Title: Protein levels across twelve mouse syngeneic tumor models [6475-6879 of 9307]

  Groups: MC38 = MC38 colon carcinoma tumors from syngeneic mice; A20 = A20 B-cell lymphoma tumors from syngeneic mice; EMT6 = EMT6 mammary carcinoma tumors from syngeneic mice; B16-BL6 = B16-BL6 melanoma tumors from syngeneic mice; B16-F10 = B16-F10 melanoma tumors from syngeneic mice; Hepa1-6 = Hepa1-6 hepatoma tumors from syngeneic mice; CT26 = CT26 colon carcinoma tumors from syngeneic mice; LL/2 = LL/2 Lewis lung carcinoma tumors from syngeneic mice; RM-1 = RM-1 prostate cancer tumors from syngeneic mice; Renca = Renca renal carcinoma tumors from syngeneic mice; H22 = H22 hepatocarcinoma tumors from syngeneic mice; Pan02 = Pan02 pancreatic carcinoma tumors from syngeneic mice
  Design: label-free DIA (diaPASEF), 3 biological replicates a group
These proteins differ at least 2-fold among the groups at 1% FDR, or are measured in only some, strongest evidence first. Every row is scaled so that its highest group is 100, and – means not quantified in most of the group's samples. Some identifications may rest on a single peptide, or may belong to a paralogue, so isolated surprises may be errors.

gene	MC38	A20	EMT6	B16-BL6	B16-F10	Hepa1-6	CT26	LL/2	RM-1	Renca	H22	Pan02
Mios	44	83	55	82	100	51	65	46	52	62	47	47
Trip13	60	97	84	46	58	53	88	91	58	46	100	39
Dnajc30	47	66	24	63	100	49	31	31	31	38	22	41
Hdac2	62	100	51	83	97	65	45	62	71	52	67	67
Inava	53	26	92	67	73	64	52	26	45	100	53	58
Znf467	19	32	40	100	42	39	29	38	59	37	35	34
Cul4a	92	42	100	78	65	100	79	60	77	81	58	75
Ccdc47	60	34	35	69	100	33	46	45	47	48	41	34
Kdm2a	77	90	69	47	55	100	51	57	57	43	77	60
Klhdc2	51	40	48	74	89	45	45	75	100	30	48	65
Rad17	61	100	37	42	72	70	52	84	58	42	66	35
Tpd52l2	58	63	56	42	41	86	80	67	100	44	60	60
Tifab	56	26	55	–	–	45	38	69	17	25	33	100
Samtor	49	26	70	100	61	58	34	97	52	68	67	46
Plek2	–	–	–	–	–	100	–	–	13	–	52	10
Foxc1	16	–	100	38	29	–	24	9	19	–	42	23
Rab29	54	97	72	44	100	31	51	97	34	54	50	83
Trim30a	53	25	53	33	20	42	80	34	80	41	42	100
Tnik	25	–	42	46	44	21	14	–	15	100	–	37
Dnaja1	78	86	73	73	100	66	52	55	62	47	94	55
Ints6	41	66	55	51	70	74	73	62	100	52	53	54
Arhgap21	50	35	63	82	100	94	71	54	75	57	49	72
Rab1a	65	38	66	93	100	58	56	75	58	60	49	69
Bmper	10	8	20	35	22	13	12	9	13	–	18	100
Rcor3	66	29	59	45	43	61	92	100	68	56	38	74
Gclm	58	44	100	36	39	77	50	53	39	87	67	40
Urod	67	60	65	47	32	100	51	76	57	68	85	72
Nsd2	77	88	73	73	72	39	100	79	68	43	58	43
Atp5mj	37	65	46	100	100	29	52	38	36	43	48	42
Metrnl	24	–	35	28	17	21	39	25	23	100	56	19
Rnf31	64	68	91	42	48	79	91	68	73	55	93	100
Cadm3	8	20	64	6	25	36	12	23	13	5	100	66
Hbb-b1	18	26	56	69	100	45	33	36	26	46	30	31
Ndufs8	44	44	37	57	100	35	57	40	39	67	31	43
Tomm5	53	80	29	64	100	44	62	36	41	53	38	32
Etfdh	35	34	42	74	100	57	58	61	52	96	99	51
Map3k11	26	27	29	66	100	28	30	38	25	25	27	31
Wdr45b	75	43	54	74	64	83	61	70	98	100	87	97
Xpo1	60	78	64	50	46	71	61	88	81	52	100	64
Cfap410	100	61	72	90	99	44	62	58	35	100	47	71
Ptgr2	37	68	41	47	37	75	50	59	71	78	49	100
H1-2	56	26	48	71	51	45	51	22	40	100	60	62
Znf771	57	80	41	43	47	66	47	45	100	38	47	44
Sltm	44	60	45	74	98	63	47	50	100	52	69	36
Exosc9	61	100	53	41	52	53	65	69	65	42	62	45
Mrps26	75	81	37	79	100	59	82	64	75	79	45	38
Srebf1	58	41	32	83	100	37	47	64	54	42	38	41
Mrps11	82	94	38	81	97	79	70	77	91	100	54	50
Retnla	–	13	–	30	42	100	–	–	–	–	43	–
Pebp1	49	66	82	62	30	77	61	51	79	60	78	100
Ccdc124	56	55	59	57	33	38	53	52	57	44	100	25
Mcm7	82	78	47	70	62	52	91	61	54	100	93	43
Prrc1	48	42	75	40	29	67	39	39	71	62	100	59
Slamf6	6	100	–	–	–	4	–	6	–	–	6	4
Faap20	53	100	13	83	89	38	30	63	16	22	70	26
Mvb12a	100	35	55	65	54	99	62	41	67	77	69	49
Nek6	85	37	73	60	43	60	44	71	80	64	54	100
Creb1	59	100	43	55	62	61	63	66	79	38	27	51
Cacnb3	30	–	49	–	–	100	40	–	15	64	32	73
Plpbp	72	54	56	76	46	100	72	61	48	91	48	65
Vapb	52	44	60	58	92	54	82	60	100	84	46	57
Cubn	7	3	–	43	100	–	–	–	–	10	–	9
Gk5	88	100	29	86	82	–	21	38	35	40	–	30
Sf3b6	75	100	61	65	88	51	59	77	81	45	47	61
Ppp1r8	52	100	54	45	38	62	58	56	87	51	70	51
Gng4	64	49	100	28	34	22	31	64	12	46	74	69
Pik3r4	64	100	61	57	61	52	45	76	48	84	63	69
F2rl1	–	–	–	–	–	–	–	9	15	–	100	–
Tsg101	84	42	83	87	74	100	75	55	80	79	71	70
Mt-Cyb	47	38	30	80	100	28	62	35	34	49	58	40
Phf11a	100	20	39	–	–	18	98	26	36	15	26	46
Phrf1	57	80	41	55	100	62	49	38	87	45	48	34
Ppp1r10	36	58	41	43	48	71	37	49	100	42	73	42
Me3	14	15	55	100	44	26	25	32	14	13	27	41
Slc25a22	100	56	43	46	55	81	64	64	66	37	43	38
Traf1	47	71	38	22	–	37	100	38	69	45	80	33
Fgfr1op2	60	100	48	55	61	60	51	63	60	34	41	43
Traf5	37	47	85	27	19	38	49	55	56	44	31	100
Derl3	52	66	52	53	100	30	35	37	40	59	43	50
Vdac3	68	76	71	81	98	54	78	60	45	100	36	47
Polr3g	59	79	22	30	20	59	41	48	49	28	100	17
Tuba1c	54	53	100	35	34	67	75	59	87	74	78	60
Nelfb	75	71	66	44	42	84	91	100	76	64	99	73
Idua	62	36	46	90	73	39	40	65	66	29	41	100
Smarca4	43	100	59	71	68	68	61	65	83	41	79	53
Pelo	54	100	60	78	76	64	45	64	68	76	43	50
M6pr	52	54	86	100	98	38	66	49	48	93	77	54
Ap3d1	80	49	74	98	83	71	52	68	50	100	58	78
Eif2s3y	44	69	87	56	41	100	47	85	63	57	82	53
Rnf141	85	29	61	74	69	100	64	76	45	35	38	55
Tbc1d22a	80	40	77	59	50	55	67	74	78	77	41	100
Mff	57	39	33	77	100	59	49	58	51	46	50	41
Atp5po	57	71	40	90	100	40	54	52	54	42	38	42
Tinf2	43	100	39	34	54	32	42	39	52	38	31	38
Zfand3	78	33	50	50	60	65	19	40	100	59	75	83
Gna13	65	100	43	39	60	45	36	36	41	55	48	53
Arfip2	64	67	50	68	63	100	40	42	47	65	57	56
Ap5s1	33	40	32	39	38	31	28	38	31	100	35	46
P01787	15	6	32	22	17	12	8	13	7	21	100	42
Cmc1	73	43	32	61	100	58	67	70	45	58	60	31
Kif3c	30	28	100	40	46	43	24	42	52	39	55	68
Raly	51	65	47	62	100	40	38	39	88	47	41	38
Dennd1a	74	51	94	47	38	63	63	100	64	76	65	96
Ssc5d	39	–	67	64	38	18	27	21	23	22	71	100
Inpp5f	98	100	60	61	80	54	64	69	98	43	90	73
Ngfr	–	15	–	–	13	100	22	–	7	9	33	5
Xpo4	66	100	56	51	60	54	61	58	68	56	64	41
Gmpr2	62	72	87	39	39	67	67	57	73	67	77	100
Ncoa1	41	89	59	86	100	36	43	87	33	54	46	79
Lig4	49	35	35	100	59	35	33	35	29	38	43	34
Sec11a	66	49	55	56	100	37	60	43	61	60	36	54
P01638	22	–	37	22	27	21	22	33	13	12	100	53
Kpna3	56	53	73	43	41	62	79	69	86	64	100	74
Slc39a3	68	–	52	93	91	49	68	97	28	50	–	100
Etv3	37	100	28	27	33	87	40	63	83	31	53	27
Slfn5	74	41	78	28	30	65	45	69	67	60	100	93
Smg8	71	56	46	49	42	67	50	56	53	57	100	49
Nfyb	100	92	38	52	29	88	61	68	61	31	69	46
Anapc11	54	55	56	25	27	63	48	38	47	45	100	64
Luc7l2	47	89	62	58	66	58	77	100	66	47	52	67
Wdr77	39	100	61	65	45	60	51	53	79	36	92	42
Lsm11	70	54	41	78	96	61	40	51	65	35	100	43
Zfyve16	46	39	66	86	59	100	56	48	69	76	75	50
Klrg2	60	74	59	46	34	61	34	45	82	100	73	48
Alox12	30	13	44	32	100	17	55	20	19	39	30	14
Otulin	100	89	60	63	40	75	53	46	51	72	51	79
Chrac1	58	100	46	34	34	53	56	61	70	46	74	48
Abtb2	28	30	28	100	82	29	19	19	–	–	19	32
Tprkb	35	84	54	39	38	97	79	58	82	100	63	90
Nos2	41	87	44	31	28	49	20	20	15	69	100	29
Gnb1	53	47	66	72	100	35	47	51	54	46	34	63
Slc35b1	28	45	36	52	100	20	62	34	26	54	24	51
Nfkbid	–	100	–	–	–	–	–	9	11	8	15	10
Mad1l1	52	100	50	55	64	71	66	70	67	39	51	56
Tomm20	85	67	30	71	100	50	79	48	51	45	49	42
Ube2i	52	81	55	38	35	100	55	65	90	54	74	65
Gtf2h1	59	100	39	53	76	82	49	40	82	57	61	38
Cdk12	49	86	46	55	65	62	42	45	100	56	63	30
Kdm4a	57	100	58	51	48	60	48	48	57	44	56	36
Ago2	54	70	95	56	60	90	100	68	83	69	50	96
Pwp1	74	100	56	51	49	44	74	64	50	61	74	36
Mapk8	100	71	56	45	34	62	42	34	72	87	54	78
Tmem160	55	61	34	59	100	39	35	36	30	57	53	39
Tjap1	82	37	91	59	52	74	94	56	100	54	97	53
Atp5pd	39	59	44	96	100	37	62	48	49	45	43	44
Thap12	55	100	51	40	48	77	68	56	65	47	55	53
Smap1	93	50	67	78	41	92	63	77	53	95	100	92
Cox7b	49	45	39	87	76	33	31	31	29	100	45	41
Commd2	70	43	64	59	40	61	65	48	72	100	70	82
Prpf31	62	100	46	48	48	65	82	53	77	53	60	47
Phf10	40	100	39	50	51	67	44	46	62	53	80	45
Mfn1	68	49	60	73	100	44	68	79	74	94	40	57
Bcl9	30	26	38	32	58	61	19	29	100	10	28	21
Lypla1	78	84	45	56	46	93	70	77	41	100	64	81
Snw1	55	80	43	65	100	48	50	65	93	42	53	46
Fcho1	19	100	16	–	25	27	26	18	16	89	13	25
Cdh4	43	100	44	76	98	18	41	45	38	57	11	49
Khnyn	34	86	57	36	40	100	44	34	48	44	43	54
Prdx2	58	34	100	75	61	75	51	61	61	51	80	78
Polr3c	58	85	46	53	51	100	51	59	93	54	88	48
Myh4	7	10	18	8	6	46	4	7	47	5	100	86
Vnn1	46	18	26	–	28	31	31	20	18	27	9	100
rp9	32	72	28	39	43	45	37	78	100	50	76	32
Ppm1b	73	82	90	52	42	95	87	77	99	72	100	89
Rpa3	62	100	42	52	43	47	67	76	49	59	80	38
Limch1	7	–	13	100	58	–	–	–	13	4	3	8
Timm13	100	86	38	58	61	56	84	71	49	55	70	36
Nup37	62	100	42	46	66	47	51	59	59	39	51	38
Casp4	100	22	31	27	–	50	61	42	42	89	44	40
Bnc1	30	30	46	49	65	46	23	50	43	100	43	24
Prkaa2	37	25	65	41	46	51	36	21	49	100	51	38
Prkaa1	78	46	76	60	60	92	100	52	91	100	67	81
Zkscan1	34	54	28	58	72	100	57	43	58	39	34	46
Pcnx3	31	44	56	59	100	44	57	58	50	33	40	54
Prpsap1	47	38	37	33	29	50	33	48	33	57	100	34
Myo9b	57	62	100	46	49	64	65	53	62	73	53	75
Nploc4	71	61	53	50	44	79	47	54	66	56	100	63
Pom121	29	65	40	70	100	49	63	44	77	44	38	30
Thnsl2	–	15	44	90	44	100	–	38	63	–	36	58
Crebbp	74	88	80	64	46	100	52	73	93	95	59	84
Trnt1	69	77	49	77	65	100	82	48	58	59	82	52
Kif1b	82	42	70	63	47	77	75	80	84	100	74	84
Tmem120b	40	37	34	86	100	27	45	46	47	47	32	31
Jpt2	32	43	63	47	43	46	59	46	77	84	100	29
Sf3a1	62	100	53	64	73	65	62	72	82	45	60	56
Mvd	52	72	86	59	58	52	77	100	45	92	89	37
Cinp	69	97	54	50	71	53	64	100	70	41	34	42
Sppl3	56	38	48	66	100	70	36	49	63	45	25	67
Ufm1	61	41	66	58	29	100	42	66	79	72	77	84
Osbpl11	97	49	75	73	51	67	55	77	45	100	89	92
Prmt5	44	100	66	67	46	63	57	54	76	43	93	47
Dnm1l	76	47	62	69	42	89	58	56	51	100	52	67
Rabl6	42	58	66	64	68	58	68	59	47	98	100	57
Kbtbd4	36	92	56	46	51	39	52	49	74	100	66	42
Larp7	66	88	63	41	43	56	71	100	76	57	58	51
Tyro3	98	23	100	65	65	26	45	32	22	45	55	74
Cops7b	57	83	62	42	40	60	54	83	47	100	75	76
Snrpc	91	100	57	61	79	43	70	77	96	47	42	66
Dhfr	58	100	39	65	48	63	61	67	43	61	78	36
Smyd5	55	45	48	54	38	87	60	40	50	43	100	43
Col28a1	8	8	24	6	–	14	14	11	–	–	10	100
Vps37a	58	37	75	49	42	73	52	47	51	69	100	57
Uba2	59	88	57	55	44	100	80	59	92	60	77	73
Cript	69	100	38	39	34	27	24	73	82	94	50	25
Ccdc6	95	64	75	53	44	92	57	51	67	73	76	100
Siae	71	38	51	79	86	81	74	57	49	42	100	66
Cwf19l1	63	100	75	48	43	96	85	82	65	47	65	57
Klhl40	7	–	–	–	–	55	–	–	26	–	39	100
Ints9	43	100	43	42	57	51	62	53	79	57	83	54
Dvl2	100	72	66	48	50	42	59	61	98	40	44	76
Sh3bp5	61	100	41	48	43	32	71	76	56	52	64	44
Leprotl1	29	81	24	34	40	29	60	19	18	100	45	17
Hectd1	81	55	66	74	61	52	52	48	100	47	54	84
Clk2	77	90	46	70	100	40	52	84	100	65	40	56
Ube2m	73	74	86	64	38	82	100	56	68	66	86	86
Cstf1	43	81	46	44	49	71	58	52	100	51	56	50
Dnajc5	31	60	86	64	87	53	67	39	43	100	47	42
Katnb1	39	80	86	62	73	58	69	47	77	54	100	70
Dhx9	60	77	46	65	100	45	59	66	78	43	38	56
Hbs1l	69	100	66	86	71	71	44	62	69	83	64	54
Uqcrq	39	48	34	68	100	30	56	40	37	43	45	33
Clint1	50	65	48	69	58	80	58	72	100	53	42	61
Tmem201	70	100	38	78	82	47	81	63	62	37	44	51
Tcf7l2	40	33	54	52	45	99	22	80	43	–	28	100
Sc5d	52	26	57	89	100	33	52	50	58	58	46	42
Fabp7	–	20	–	42	100	–	–	–	–	–	24	–
Ap5m1	41	70	45	43	50	42	32	50	43	100	50	55
Mecp2	100	43	64	45	64	99	69	97	99	49	44	67
Erh	54	100	45	59	78	47	56	56	77	43	49	53
Rabl3	35	69	43	81	100	55	59	83	64	67	37	52
Lamp1	73	43	59	99	100	28	50	47	27	70	46	42
Gatd1	100	53	77	38	43	86	75	87	71	100	80	98
Cacna1a	–	42	19	–	–	–	–	100	–	–	–	–
Ptp4a3	53	100	33	80	62	48	39	84	42	19	20	71
Insc	–	–	28	92	100	12	–	–	26	–	–	17
Usp15	81	70	81	86	42	82	74	79	71	100	86	65
Tsen34	90	100	36	98	97	93	83	61	74	68	97	72
Q922M7	27	80	31	78	86	65	43	50	100	67	40	57
Ctns	44	26	27	78	87	31	29	35	23	100	56	26
Selenoi	79	77	86	71	68	31	88	71	61	57	100	46
Gstcd	55	60	100	38	32	80	88	47	54	37	36	66
Rad23a	66	51	53	42	40	65	62	56	45	72	100	55
Mrpl1	77	100	38	81	94	58	65	71	84	82	66	44
Supt7l	54	100	61	36	48	49	65	68	71	39	47	51
Mrps18b	83	84	38	73	100	74	91	73	84	91	53	47
Ergic2	49	41	48	80	100	42	46	94	52	88	38	44
Rpl36a	97	65	72	50	34	37	72	70	100	73	39	70
Cd55b	–	–	8	–	–	–	–	–	–	–	100	–
Tcerg1	76	91	65	50	44	95	84	95	100	43	92	65
Dock10	69	37	62	83	53	47	40	75	32	49	49	100
Rab39b	47	100	–	26	26	–	–	–	–	–	–	–
Pbrm1	41	100	48	57	60	82	55	40	62	54	41	58
Q9D8L0	–	3	91	–	–	31	–	–	–	100	6	–
Hltf	89	100	54	60	68	47	46	77	63	55	51	49
Txnl4a	63	100	41	46	37	49	54	44	56	40	62	41
Endov	100	24	20	40	44	43	28	22	26	23	27	37
Arhgap24	66	18	43	–	–	25	22	29	25	100	24	75
Tjp3	5	23	–	–	–	100	–	–	–	–	–	–
Txndc5	41	66	100	64	72	88	94	56	79	85	49	85
Pcyox1l	37	42	49	68	99	56	88	40	71	53	53	100
Gnao1	22	48	100	81	95	35	19	26	23	51	16	23
Rassf8	69	–	56	66	54	24	73	100	85	69	40	84
Znf219	30	49	28	78	91	100	35	33	82	72	75	53
Ar	–	–	7	–	–	–	100	–	–	–	–	45
Rps6ka3	61	57	51	100	62	76	52	64	44	67	62	65
Gpr180	48	30	47	49	100	30	34	33	33	44	27	67
Psmd8	35	43	62	56	43	61	49	38	53	73	100	50
Znf346	62	61	51	76	97	41	56	53	100	48	74	33
Arid4b	44	100	56	37	43	56	55	42	65	41	60	44
Dnajb1	65	57	73	46	47	72	75	61	50	59	100	52
Ap2m1	97	44	81	59	47	81	79	75	64	88	68	100
Klhl9	65	40	62	90	100	51	48	71	73	78	47	76
Gabpa	73	100	60	50	43	94	86	84	86	61	62	63
Cdyl2	73	72	86	38	34	17	84	51	95	100	36	57
Ptpn1	54	57	56	34	58	52	53	63	100	61	48	62
Gtdc1	41	100	62	26	31	19	20	38	42	21	36	37
Setdb2	28	100	45	24	31	56	91	22	39	50	74	62
Cenpm	50	100	34	49	29	25	69	65	28	41	39	35
Cd200r1	52	36	92	43	37	49	48	63	20	85	100	46
TMEM229B	28	58	42	–	–	19	28	100	55	–	19	15
Sytl1	13	–	100	18	–	28	29	12	69	19	10	49
Mzb1	–	100	9	–	–	13	7	19	–	–	15	5
Ybx1	55	89	68	88	91	44	54	67	100	58	56	52
Zcchc4	83	96	84	47	53	38	95	100	84	53	72	37
Usp46	64	45	71	99	91	99	60	100	46	77	61	82
Gorasp2	51	43	84	96	100	90	79	60	86	86	54	77
Gp1ba	29	10	40	28	100	16	22	22	21	38	34	17
Rpp25l	57	100	39	42	36	61	55	55	69	44	52	38
Gsta3	36	28	64	38	55	80	42	38	26	100	31	35
Pum2	48	67	51	49	71	53	47	100	84	52	51	57
Paip1	51	60	81	85	73	86	75	71	90	44	46	100
Znf609	45	40	43	52	100	43	33	51	71	28	47	32
Ssr2	57	42	71	79	100	28	49	49	48	48	50	53
Dnttip1	37	77	64	46	79	68	77	78	100	42	75	57
Ndufc2	43	49	33	71	100	30	54	37	39	67	33	42
Cd300ld3	61	28	50	34	23	29	42	100	46	39	49	75
Stap2	–	–	47	–	–	100	17	23	29	77	30	20
Mark2	45	88	74	63	71	100	47	57	75	91	98	48
Ucp2	100	68	42	–	–	59	20	53	12	33	17	55
Slamf9	100	18	71	–	–	17	38	45	21	37	25	93
Ncln	53	36	45	84	100	37	56	50	46	53	49	36
Foxo3	35	15	87	100	58	49	15	35	26	29	77	33
Slc9b2	33	8	100	54	38	23	13	12	17	–	16	19
Tarbp2	79	56	92	100	81	41	69	80	72	69	80	79
Gtf3a	65	32	40	54	36	88	100	52	36	50	46	45
Slc29a3	100	59	75	35	75	50	49	71	27	86	61	96
Znrf2	52	32	60	57	59	100	55	48	47	73	82	40
Zbtb32	47	22	82	28	19	41	–	–	50	66	82	100
Nos3	66	39	88	47	74	80	95	100	72	48	34	82
Usp2	–	8	–	21	16	–	–	–	–	100	–	–
Plb1	9	–	63	–	–	100	55	33	–	–	35	59
Smarcb1	41	100	60	64	52	76	60	67	83	52	47	64
Taf4b	35	100	–	27	14	26	29	31	16	–	31	–
Hnrnpf	90	100	46	78	88	69	55	52	75	62	64	49
Slc36a1	53	37	46	80	100	27	57	60	24	83	77	63
Pdap1	45	50	63	82	44	72	71	47	62	85	100	29
Ndufa3	50	65	45	66	97	29	56	49	58	100	39	55
Wac	33	37	48	52	48	100	53	34	84	55	77	38
Sf3a2	57	100	46	52	66	53	56	64	73	36	56	48
Pla2g12a	40	100	55	57	50	18	64	70	38	29	46	51
Mospd1	84	27	41	100	99	19	37	41	24	49	36	55
Bcl6	32	100	28	38	31	27	22	23	22	35	26	26
Gpx1	50	55	92	48	46	80	90	68	61	47	100	90
Shank3	36	32	37	29	31	49	38	62	100	33	28	41
Rgp1	83	45	80	72	100	73	41	51	49	70	42	65
Camk2a	41	27	58	40	35	42	65	39	56	100	40	64
Ppp4r1	70	53	74	52	44	96	61	64	100	58	69	67
Thnsl1	40	78	41	50	66	91	96	81	46	100	38	72
Trem2	69	–	100	20	–	34	42	36	–	48	19	81
Spint1	72	–	93	23	33	67	–	61	81	–	–	100
Net1	29	99	40	19	26	42	42	63	30	63	100	45
Ccdc32	49	97	29	17	36	–	45	33	26	57	100	46
Mib1	100	51	89	79	79	69	57	49	77	66	46	93
Cd47	43	37	56	27	35	31	100	50	46	61	64	61
Prp4k	38	75	54	65	100	48	53	61	71	40	37	46
Thop1	97	69	69	75	35	84	53	100	76	84	85	91
Dixdc1	17	–	90	68	100	17	49	23	–	39	23	48
Rpl13	100	74	69	70	63	43	60	64	91	72	33	46
Igkv12-41	36	12	74	18	29	56	41	44	23	33	100	78
Pcdhb14	83	21	44	66	49	46	61	34	–	100	60	82
Stk25	51	37	39	77	65	100	42	51	76	63	49	73
Ajuba	53	–	75	53	36	63	71	71	34	80	100	49
Mblac1	22	18	37	–	16	78	46	17	14	17	100	41
Nt5c3a	56	68	47	100	87	94	55	80	77	70	76	44
Zkscan3	29	95	42	44	50	84	50	100	94	30	64	49
DSCC1	100	66	48	65	49	39	62	57	50	50	87	35
Erbb3	24	33	–	90	80	100	33	22	21	12	46	40
Commd9	58	38	54	53	38	70	65	53	58	100	57	75
Oscp1	48	29	100	71	46	30	61	61	47	48	86	82
Mepce	41	95	50	71	60	100	78	46	71	58	68	47
Cdk13	32	46	58	45	53	78	60	43	100	51	87	44
Fktn	75	35	38	100	96	35	27	43	35	56	40	35
Adpgk	52	59	73	74	100	30	97	85	57	58	70	81
Pdk4	60	41	55	85	87	36	98	51	100	31	17	20
C9orf72	100	55	57	42	38	91	37	50	45	53	48	58
G6pc3	57	44	41	81	100	39	65	79	92	49	25	35
Ap4e1	73	83	74	47	51	71	58	45	74	100	61	54
Map2k2	53	57	67	100	49	57	43	65	43	87	50	63
Spns1	85	48	37	89	100	44	65	32	42	65	43	55
Pigu	46	46	41	49	100	33	59	48	52	89	36	44
Taf5l	57	100	74	42	49	50	59	70	73	49	41	53
Kiaa2013	48	43	60	47	97	35	63	40	38	100	70	38
Smarcad1	68	42	50	100	82	86	56	75	77	39	74	55
Gbgt1	100	16	33	–	36	26	38	68	–	36	19	73
Cops7a	70	48	67	100	66	73	84	42	80	79	91	81
Slc38a3	–	–	–	100	7	–	–	–	–	–	–	–
Pithd1	54	69	42	43	35	57	63	76	49	100	86	49
Cnot1	62	100	68	53	49	98	65	55	58	67	68	60
Carmil3	63	41	36	53	33	100	11	29	51	49	44	–
Lyrm9	67	100	24	92	89	45	44	27	39	28	38	42
Ngrn	88	88	37	56	68	43	100	50	61	66	60	35
Stx11	76	62	100	47	54	60	66	33	61	87	96	39
Hpn	–	–	–	11	9	100	–	–	–	–	–	–
Mcee	58	68	31	95	77	85	100	50	49	73	90	58
Ncor1	59	93	50	61	77	71	61	71	100	38	85	48
Mbtps2	100	25	57	40	47	34	42	54	52	44	38	41
Ndufaf8	49	48	35	100	85	56	54	37	23	73	62	26
Wsb1	51	16	32	41	43	100	54	31	66	54	38	29
Wdr37	42	77	68	38	48	56	62	91	65	88	70	100
Rab2a	78	55	70	77	100	68	88	56	78	47	53	61
Cracr2a	35	–	33	80	37	100	–	21	–	–	26	16
Dcaf5	40	71	73	53	57	47	41	81	100	56	45	75
Rhog	87	74	73	46	93	52	68	77	64	48	42	100
Trap1	87	100	44	75	74	54	75	54	51	89	52	48
Tasor2	31	54	36	61	100	64	47	43	91	32	72	44
F2r	22	16	58	69	18	16	60	61	61	100	27	45
Polr3f	56	86	39	55	44	100	47	48	76	44	93	47
Meaf6	33	100	53	71	92	68	80	76	87	50	51	63
Cirbp	41	71	33	33	45	34	43	56	74	56	23	100
Tbx2	–	–	13	72	100	20	–	–	–	–	–	45
Ces2c	–	–	–	–	–	47	–	–	–	91	100	11
Pcnx4	55	32	48	62	37	62	63	41	42	100	45	76
Ttc17	98	39	69	75	99	48	73	77	100	62	49	57
Phc1	38	24	28	100	95	23	37	25	47	48	35	30
Ndufa6	38	41	36	60	100	31	60	36	41	77	32	46
Cog1	55	58	86	49	45	100	67	62	60	82	72	88
Clptm1l	37	69	75	75	100	47	96	63	57	48	50	70
Cd1d1	37	42	98	17	30	51	43	100	54	70	54	58
Irf2	24	100	35	26	35	58	59	57	56	28	45	35
Tk1	73	30	41	100	68	29	32	43	54	43	61	42
Xk	55	100	25	49	42	48	27	19	16	–	11	11
Vnn3	–	–	50	–	–	–	–	–	15	11	12	100
Knl1	49	100	47	55	62	32	78	66	70	39	73	–
Kif5b	69	49	100	78	52	89	70	59	59	95	57	84
Dusp11	100	95	38	79	98	56	44	48	90	50	73	33